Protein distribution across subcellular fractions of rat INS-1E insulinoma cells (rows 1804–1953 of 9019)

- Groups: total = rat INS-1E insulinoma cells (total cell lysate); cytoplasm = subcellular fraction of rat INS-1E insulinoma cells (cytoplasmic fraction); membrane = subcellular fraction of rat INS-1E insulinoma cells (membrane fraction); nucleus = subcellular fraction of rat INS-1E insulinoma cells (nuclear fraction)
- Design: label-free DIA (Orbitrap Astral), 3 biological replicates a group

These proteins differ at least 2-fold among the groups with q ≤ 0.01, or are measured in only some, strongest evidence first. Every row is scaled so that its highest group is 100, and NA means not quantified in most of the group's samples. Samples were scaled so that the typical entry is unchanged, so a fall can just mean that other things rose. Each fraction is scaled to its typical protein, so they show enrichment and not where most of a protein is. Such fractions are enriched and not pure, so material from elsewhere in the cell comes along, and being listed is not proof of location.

- Nuclear receptor coactivator 5 (Ncoa5)  total = 9, cytoplasm = 1, membrane = 3, nucleus = 100
- Prolyl 4-hydroxylase subunit alpha-1 (P4ha1)  total = 35, cytoplasm = 4, membrane = 87, nucleus = 100
- Glucosidase II alpha subunit (Ganab)  total = 52, cytoplasm = 2, membrane = 100, nucleus = 25
- Golgi-resident adenosine 3',5'-bisphosphate 3'-phosphatase (Bpnt2)  total = 66, cytoplasm = 3, membrane = 100, nucleus = 30
- Methyl-CpG binding domain protein 3 (Mbd3)  total = 28, cytoplasm = 4, membrane = 46, nucleus = 100
- Transcription elongation factor A protein 1 (Tcea1)  total = 43, cytoplasm = 100, membrane = 15, nucleus = 4
- 18S rRNA (pseudouridine(1248)-N1)-methyltransferase (Emg1)  total = 21, cytoplasm = 4, membrane = 45, nucleus = 100
- Platelet-activating factor acetylhydrolase IB subunit alpha (Pafah1b1)  total = 31, cytoplasm = 100, membrane = 6, nucleus = 9
- Phospholipid hydroperoxide glutathione peroxidase (Gpx4)  total = 32, cytoplasm = 100, membrane = 12, nucleus = 5
- Neuroplastin (Nptn)  total = 67, cytoplasm = 4, membrane = 52, nucleus = 100
- Zinc finger protein 330 (Zfp330)  total = 54, cytoplasm = 100, membrane = 15, nucleus = 5
- Polyadenylate-binding protein 2 (Pabpn1)  total = 19, cytoplasm = 3, membrane = 19, nucleus = 100
- TATA-box binding protein associated factor 15 (Taf15)  total = 14, cytoplasm = 4, membrane = 26, nucleus = 100
- Neurexin-1 (Nrxn1)  total = 28, cytoplasm = 6, membrane = 34, nucleus = 100
- Vesicle transport protein SEC20 (Bnip1)  total = 47, cytoplasm = 6, membrane = 100, nucleus = 18
- CDK5 regulatory subunit associated protein 3 (Cdk5rap3)  total = 48, cytoplasm = 3, membrane = 100, nucleus = 44
- Transcription factor p65 (Rela)  total = 32, cytoplasm = 100, membrane = 3, nucleus = 3
- SH3 domain-binding glutamic acid-rich-like protein 1 (A0ABK0LCT6)  total = 19, cytoplasm = 100, membrane = 2, nucleus = 3
- Methyltransferase-like 26 (Mettl26)  total = 36, cytoplasm = 100, membrane = 2, nucleus = 3
- DnaJ heat shock protein family (Hsp40) member B12 (Dnajb12)  total = 37, cytoplasm = 3, membrane = 100, nucleus = 19
- Spindle and centriole-associated protein 1 (Spice1)  total = 12, cytoplasm = 9, membrane = 6, nucleus = 100
- Probable ATP-dependent RNA helicase DHX35 (Dhx35)  total = 20, cytoplasm = 3, membrane = 41, nucleus = 100
- Heme-binding protein 2 (Hebp2)  total = 20, cytoplasm = 100, membrane = <1, nucleus = NA
- Myosin IXb (Myo9b)  total = 27, cytoplasm = 100, membrane = 5, nucleus = 7
- Proteasome subunit beta type-3 (Psmb3)  total = 45, cytoplasm = 100, membrane = 9, nucleus = 3
- RAF proto-oncogene serine/threonine-protein kinase (Raf1)  total = 37, cytoplasm = 100, membrane = 5, nucleus = 10
- Ribulose-phosphate 3-epimerase (Rpe)  total = 21, cytoplasm = 100, membrane = 4, nucleus = 10
- Dihydropyrimidinase-related protein 2 (Dpysl2)  total = 42, cytoplasm = 100, membrane = 6, nucleus = 52
- Ras-related protein Ral-B (Ralb)  total = 65, cytoplasm = 5, membrane = 100, nucleus = 67
- Vav guanine nucleotide exchange factor 2 (Vav2)  total = 26, cytoplasm = 100, membrane = 4, nucleus = 4
- DnaJ homolog subfamily C member 10 (Dnajc10)  total = 24, cytoplasm = 3, membrane = 59, nucleus = 100
- dual-specificity kinase (Clk3)  total = 8, cytoplasm = NA, membrane = 4, nucleus = 100
- Actin, cytoplasmic 1 (Actb)  total = 14, cytoplasm = 25, membrane = 4, nucleus = 100
- cGMP-inhibited 3',5'-cyclic phosphodiesterase 3B (Pde3b)  total = 41, cytoplasm = 4, membrane = 100, nucleus = 28
- Protein DEK (Dek)  total = 33, cytoplasm = 5, membrane = 100, nucleus = 27
- Proteasome subunit beta type-7 (Psmb7)  total = 54, cytoplasm = 100, membrane = 10, nucleus = 4
- Sister chromatid cohesion protein PDS5 homolog A (Pds5a)  total = 40, cytoplasm = 5, membrane = 100, nucleus = 55
- RILP-like protein 1 (Rilpl1)  total = 33, cytoplasm = 100, membrane = 3, nucleus = 5
- Receptor-type tyrosine-protein phosphatase F (Ptprf)  total = 45, cytoplasm = 6, membrane = 83, nucleus = 100
- Ubiquitin protein ligase E3 component n-recognin 7 (Ubr7)  total = 39, cytoplasm = 100, membrane = 2, nucleus = 8
- Sodium/calcium exchanger 1 (Slc8a1)  total = 53, cytoplasm = 4, membrane = 100, nucleus = 81
- Lactoylglutathione lyase (Glo1)  total = 100, cytoplasm = 82, membrane = 2, nucleus = 4
- M-phase phosphoprotein 8 (Mphosph8)  total = 5, cytoplasm = NA, membrane = 5, nucleus = 100
- Phospholipid-transporting ATPase (Atp11a)  total = 33, cytoplasm = 5, membrane = 64, nucleus = 100
- Unconventional myosin-XIX (Myo19)  total = 8, cytoplasm = NA, membrane = 5, nucleus = 100
- Selenocysteine-specific elongation factor (Eefsec)  total = 33, cytoplasm = 100, membrane = 27, nucleus = 5
- STAM-binding protein (Stambp)  total = 51, cytoplasm = 100, membrane = 5, nucleus = 12
- PDZ and LIM domain protein 1 (Pdlim1)  total = 33, cytoplasm = 100, membrane = 4, nucleus = 9
- Vacuolar protein sorting-associated protein 53 homolog (Vps53)  total = 34, cytoplasm = 100, membrane = 17, nucleus = 6
- RAB, member RAS oncogene family-like 6 (Rabl6)  total = 33, cytoplasm = 100, membrane = 7, nucleus = 4
- Coiled-coil domain containing 137 (Ccdc137)  total = 22, cytoplasm = 5, membrane = 42, nucleus = 100
- Inhibitor of growth protein (Ing2)  total = 19, cytoplasm = 3, membrane = 38, nucleus = 100
- ubiquitinyl hydrolase 1 (Usp24)  total = 36, cytoplasm = 100, membrane = 6, nucleus = 5
- Guanine nucleotide-binding protein G(i) subunit alpha-3 (Gnai3)  total = 30, cytoplasm = 5, membrane = 66, nucleus = 100
- Multiple myeloma tumor-associated protein 2 homolog (Mmtag2)  total = 13, cytoplasm = 2, membrane = 17, nucleus = 100
- Mitogen-activated protein kinase kinase kinase 7 (Map3k7)  total = 36, cytoplasm = 100, membrane = 4, nucleus = 8
- Katanin p80 WD40 repeat-containing subunit B1 (Katnb1)  total = 31, cytoplasm = 100, membrane = 7, nucleus = 6
- Zinc finger protein 593 (Zfp593)  total = 9, cytoplasm = 4, membrane = 13, nucleus = 100
- Myosin light chain 6B like 1 (Myl6bl1)  total = 15, cytoplasm = 100, membrane = 5, nucleus = 7
- BEN domain containing 7 (Bend7)  total = 9, cytoplasm = 2, membrane = 8, nucleus = 100
- dynamin GTPase (Dnm3)  total = 33, cytoplasm = 100, membrane = 7, nucleus = 7
- tRNA (guanine(26)-N(2))-dimethyltransferase (Trmt1)  total = 42, cytoplasm = 100, membrane = 8, nucleus = 5
- Phosphatidylinositol 4,5-bisphosphate 3-kinase catalytic subunit alpha isoform (Pik3ca)  total = 27, cytoplasm = 100, membrane = 3, nucleus = 5
- Eukaryotic peptide chain release factor subunit 1 (Etf1)  total = 23, cytoplasm = 100, membrane = 14, nucleus = 6
- 14-3-3 protein beta/alpha (Ywhab)  total = 30, cytoplasm = 100, membrane = 5, nucleus = 9
- SET binding protein 1 (Setbp1)  total = 9, cytoplasm = 6, membrane = 8, nucleus = 100
- Lysosomal acid phosphatase (Acp2)  total = 73, cytoplasm = 4, membrane = 100, nucleus = 43
- TSC22 domain family protein 4 (Tsc22d4)  total = 21, cytoplasm = 100, membrane = 2, nucleus = NA
- DNA methyltransferase 1-associated protein 1 (Dmap1)  total = 36, cytoplasm = 6, membrane = 100, nucleus = 54
- Nicastrin (Ncstn)  total = 50, cytoplasm = 2, membrane = 100, nucleus = 58
- Acireductone dioxygenase (Adi1)  total = 23, cytoplasm = 100, membrane = 1, nucleus = <1
- Carboxypeptidase (Ctsa)  total = 42, cytoplasm = 3, membrane = 100, nucleus = 91
- Large proline-rich protein BAG6 (Bag6)  total = 26, cytoplasm = 100, membrane = 7, nucleus = 5
- DAZ-associated protein 1 (Dazap1)  total = 26, cytoplasm = 4, membrane = 25, nucleus = 100
- Isopentenyl-diphosphate Delta-isomerase 1 (Idi1)  total = 41, cytoplasm = 100, membrane = 16, nucleus = 4
- 60S ribosome subunit biogenesis protein NIP7 homolog (Nip7)  total = 17, cytoplasm = 3, membrane = 21, nucleus = 100
- Origin recognition complex subunit 5 (Orc5)  total = 18, cytoplasm = 4, membrane = 32, nucleus = 100
- TBC1 domain family, member 17 (Tbc1d17)  total = 40, cytoplasm = 100, membrane = 5, nucleus = 7
- dynamin GTPase (Dnm1)  total = 33, cytoplasm = 100, membrane = 6, nucleus = 6
- CDKN1A interacting zinc finger protein 1 (Ciz1)  total = 11, cytoplasm = 3, membrane = 9, nucleus = 100
- Oligoribonuclease, mitochondrial (Rexo2)  total = 57, cytoplasm = 100, membrane = 15, nucleus = 6
- Karyopherin subunit alpha 4 (Kpna4)  total = 12, cytoplasm = 18, membrane = 5, nucleus = 100
- Solute carrier family 29 member 4 (Slc29a4)  total = 42, cytoplasm = 3, membrane = 100, nucleus = 58
- UPF0711 protein C18orf21 homolog (Rmp24)  total = 8, cytoplasm = NA, membrane = 4, nucleus = 100
- Guanine nucleotide-binding protein G(I)/G(S)/G(T) subunit beta-1 (Gnb1)  total = 50, cytoplasm = 4, membrane = 75, nucleus = 100
- Kinesin family member 21A (Kif21a)  total = 29, cytoplasm = 100, membrane = 8, nucleus = 6
- Small nuclear ribonucleoprotein polypeptide A' (Snrpa1)  total = 22, cytoplasm = 4, membrane = 35, nucleus = 100
- Ankyrin repeat and MYND domain-containing protein 2 (Ankmy2)  total = 34, cytoplasm = 100, membrane = 15, nucleus = 5
- E3 ubiquitin-protein ligase CBL (Cbl)  total = 33, cytoplasm = 100, membrane = 4, nucleus = 8
- RAB11-binding protein RELCH (Relch)  total = 45, cytoplasm = 100, membrane = 5, nucleus = 5
- Bromodomain-containing protein 2 (Brd2)  total = 35, cytoplasm = 6, membrane = 91, nucleus = 100
- Dihydropyrimidinase-related protein 3 (Dpysl3)  total = 47, cytoplasm = 100, membrane = 5, nucleus = 39
- Dr1-associated corepressor (Drap1)  total = 39, cytoplasm = 100, membrane = 11, nucleus = 5
- Sterile alpha motif domain containing 1 (Samd1)  total = 16, cytoplasm = 3, membrane = 36, nucleus = 100
- Stress-activated protein kinase JNK (Mapk10)  total = 32, cytoplasm = 100, membrane = 4, nucleus = 4
- Lanosterol synthase (Lss)  total = 69, cytoplasm = 3, membrane = 100, nucleus = 25
- Chromobox 8 (Cbx8)  total = 12, cytoplasm = 1, membrane = 27, nucleus = 100
- General transcription factor 3C polypeptide 5 (Gtf3c5)  total = 23, cytoplasm = 5, membrane = 50, nucleus = 100
- MIF4G domain-containing protein (Mif4gd)  total = 27, cytoplasm = 100, membrane = 6, nucleus = 13
- Delta-like protein (Jag2)  total = 36, cytoplasm = 7, membrane = 50, nucleus = 100
- Elongation factor 1-alpha 1 (Eef1a1)  total = 30, cytoplasm = 100, membrane = 17, nucleus = 5
- Mediator of RNA polymerase II transcription subunit 24 (Med24)  total = 35, cytoplasm = 7, membrane = 70, nucleus = 100
- Serine/threonine-protein phosphatase 2B catalytic subunit beta isoform (Ppp3cb)  total = 31, cytoplasm = 100, membrane = 5, nucleus = 7
- Protein O-linked-mannose beta-1,2-N-acetylglucosaminyltransferase 1 (Pomgnt1)  total = 40, cytoplasm = 6, membrane = 100, nucleus = 56
- Metaxin (Mtx3)  total = 12, cytoplasm = 4, membrane = 9, nucleus = 100
- Kinesin-like protein KIFC1 (Kifc1)  total = 35, cytoplasm = 6, membrane = 89, nucleus = 100
- RNA binding motif protein 27 (Rbm27)  total = 37, cytoplasm = 5, membrane = 100, nucleus = 75
- Golgi brefeldin A resistant guanine nucleotide exchange factor 1 (Gbf1)  total = 36, cytoplasm = 100, membrane = 28, nucleus = 6
- LRP chaperone MESD (Mesd)  total = 56, cytoplasm = 3, membrane = 100, nucleus = 13
- EFR3 homolog A (Efr3a)  total = 9, cytoplasm = 4, membrane = 12, nucleus = 100
- Spectrin, beta, non-erythrocytic 4 (Sptbn4)  total = 13, cytoplasm = 12, membrane = 5, nucleus = 100
- TSC complex subunit 2 (Tsc2)  total = 30, cytoplasm = 100, membrane = 6, nucleus = 7
- 3-phosphoinositide-dependent protein kinase 1 (Pdpk1)  total = 34, cytoplasm = 100, membrane = 6, nucleus = 6
- Zinc finger protein 22 (Znf22)  total = 16, cytoplasm = NA, membrane = 5, nucleus = 100
- RAB GTPase activating protein 1 (Rabgap1)  total = 40, cytoplasm = 100, membrane = 7, nucleus = 5
- Serine dehydratase-like (Sdsl)  total = 37, cytoplasm = 100, membrane = 2, nucleus = 9
- Multiple inositol polyphosphate phosphatase 1 (Minpp1)  total = 50, cytoplasm = 4, membrane = 100, nucleus = 35
- threonine--tRNA ligase (Tars3)  total = 31, cytoplasm = 100, membrane = 8, nucleus = 6
- Calponin-3 (Cnn3)  total = 45, cytoplasm = 100, membrane = 5, nucleus = 6
- Metal transporter CNNM4 (Cnnm4)  total = 20, cytoplasm = 3, membrane = 32, nucleus = 100
- PNMA family member 2 (Pnma2)  total = 34, cytoplasm = 100, membrane = 5, nucleus = 21
- Inositol-3-phosphate synthase 1 (Isyna1)  total = 40, cytoplasm = 100, membrane = 4, nucleus = 5
- Insulin receptor substrate 2 (Irs2)  total = 34, cytoplasm = 100, membrane = 6, nucleus = 12
- Beta-secretase 2 (Bace2)  total = 50, cytoplasm = 4, membrane = 100, nucleus = 77
- Something about silencing protein 10 (Utp3)  total = 5, cytoplasm = NA, membrane = 4, nucleus = 100
- Zinc finger protein Pegasus (Ikzf5)  total = 11, cytoplasm = NA, membrane = 5, nucleus = 100
- 2',3'-cyclic-nucleotide 3'-phosphodiesterase (Cnp)  total = 44, cytoplasm = 6, membrane = 100, nucleus = 18
- non-specific serine/threonine protein kinase (Wnk1)  total = 27, cytoplasm = 100, membrane = 7, nucleus = 6
- Protein unc-119 homolog A (Unc119)  total = 38, cytoplasm = 100, membrane = 5, nucleus = 23
- E3 ubiquitin-protein ligase (Hectd1)  total = 36, cytoplasm = 100, membrane = 5, nucleus = 7
- Protein Wnt (Wnt4)  total = 37, cytoplasm = 3, membrane = 100, nucleus = 30
- Neurobeachin (Nbea)  total = 41, cytoplasm = 100, membrane = 9, nucleus = 6
- ATP-dependent RNA helicase DDX42 (Ddx42)  total = 26, cytoplasm = 5, membrane = 52, nucleus = 100
- Iron-sulfur cluster assembly 1 homolog, mitochondrial (Isca1)  total = 44, cytoplasm = 4, membrane = 100, nucleus = 21
- Renin receptor (Atp6ap2)  total = 26, cytoplasm = 2, membrane = 47, nucleus = 100
- SEC24 homolog A, COPII coat complex component (Sec24a)  total = 45, cytoplasm = 100, membrane = 5, nucleus = 6
- Leucine rich repeats and calponin homology domain containing 4 (Lrch4)  total = 37, cytoplasm = 4, membrane = 100, nucleus = 99
- Regulated endocrine-specific protein 18 (Resp18)  total = 63, cytoplasm = 2, membrane = 100, nucleus = 31
- Cytosolic iron-sulfur assembly component 3 (Ciao3)  total = 43, cytoplasm = 100, membrane = 3, nucleus = 6
- Importin 8 (Ipo8)  total = 39, cytoplasm = 100, membrane = 5, nucleus = 7
- Endoplasmic reticulum resident protein 29 (Erp29)  total = 50, cytoplasm = 3, membrane = 100, nucleus = 21
- Beta-galactosidase (Glb1)  total = 56, cytoplasm = 5, membrane = 97, nucleus = 100
- Coiled-coil and C2 domain-containing protein 1B (Cc2d1b)  total = 34, cytoplasm = 100, membrane = 5, nucleus = 5
- Interferon regulatory factor 3 (Irf3)  total = 37, cytoplasm = 100, membrane = 4, nucleus = NA
- KIF-binding protein (Kifbp)  total = 37, cytoplasm = 100, membrane = 7, nucleus = 9
- Lysine-specific demethylase PHF2 (Phf2)  total = 9, cytoplasm = 1, membrane = 16, nucleus = 100
- Pleckstrin homology-like domain, family B, member 2 (Phldb2)  total = 13, cytoplasm = 7, membrane = 6, nucleus = 100
- Plexin-B2 (Plxnb2)  total = 44, cytoplasm = 4, membrane = 50, nucleus = 100
- Galactose-1-phosphate uridylyltransferase (Galt)  total = 34, cytoplasm = 100, membrane = 2, nucleus = NA
- SPRY domain-containing protein 4 (Spryd4)  total = 59, cytoplasm = 3, membrane = 100, nucleus = 25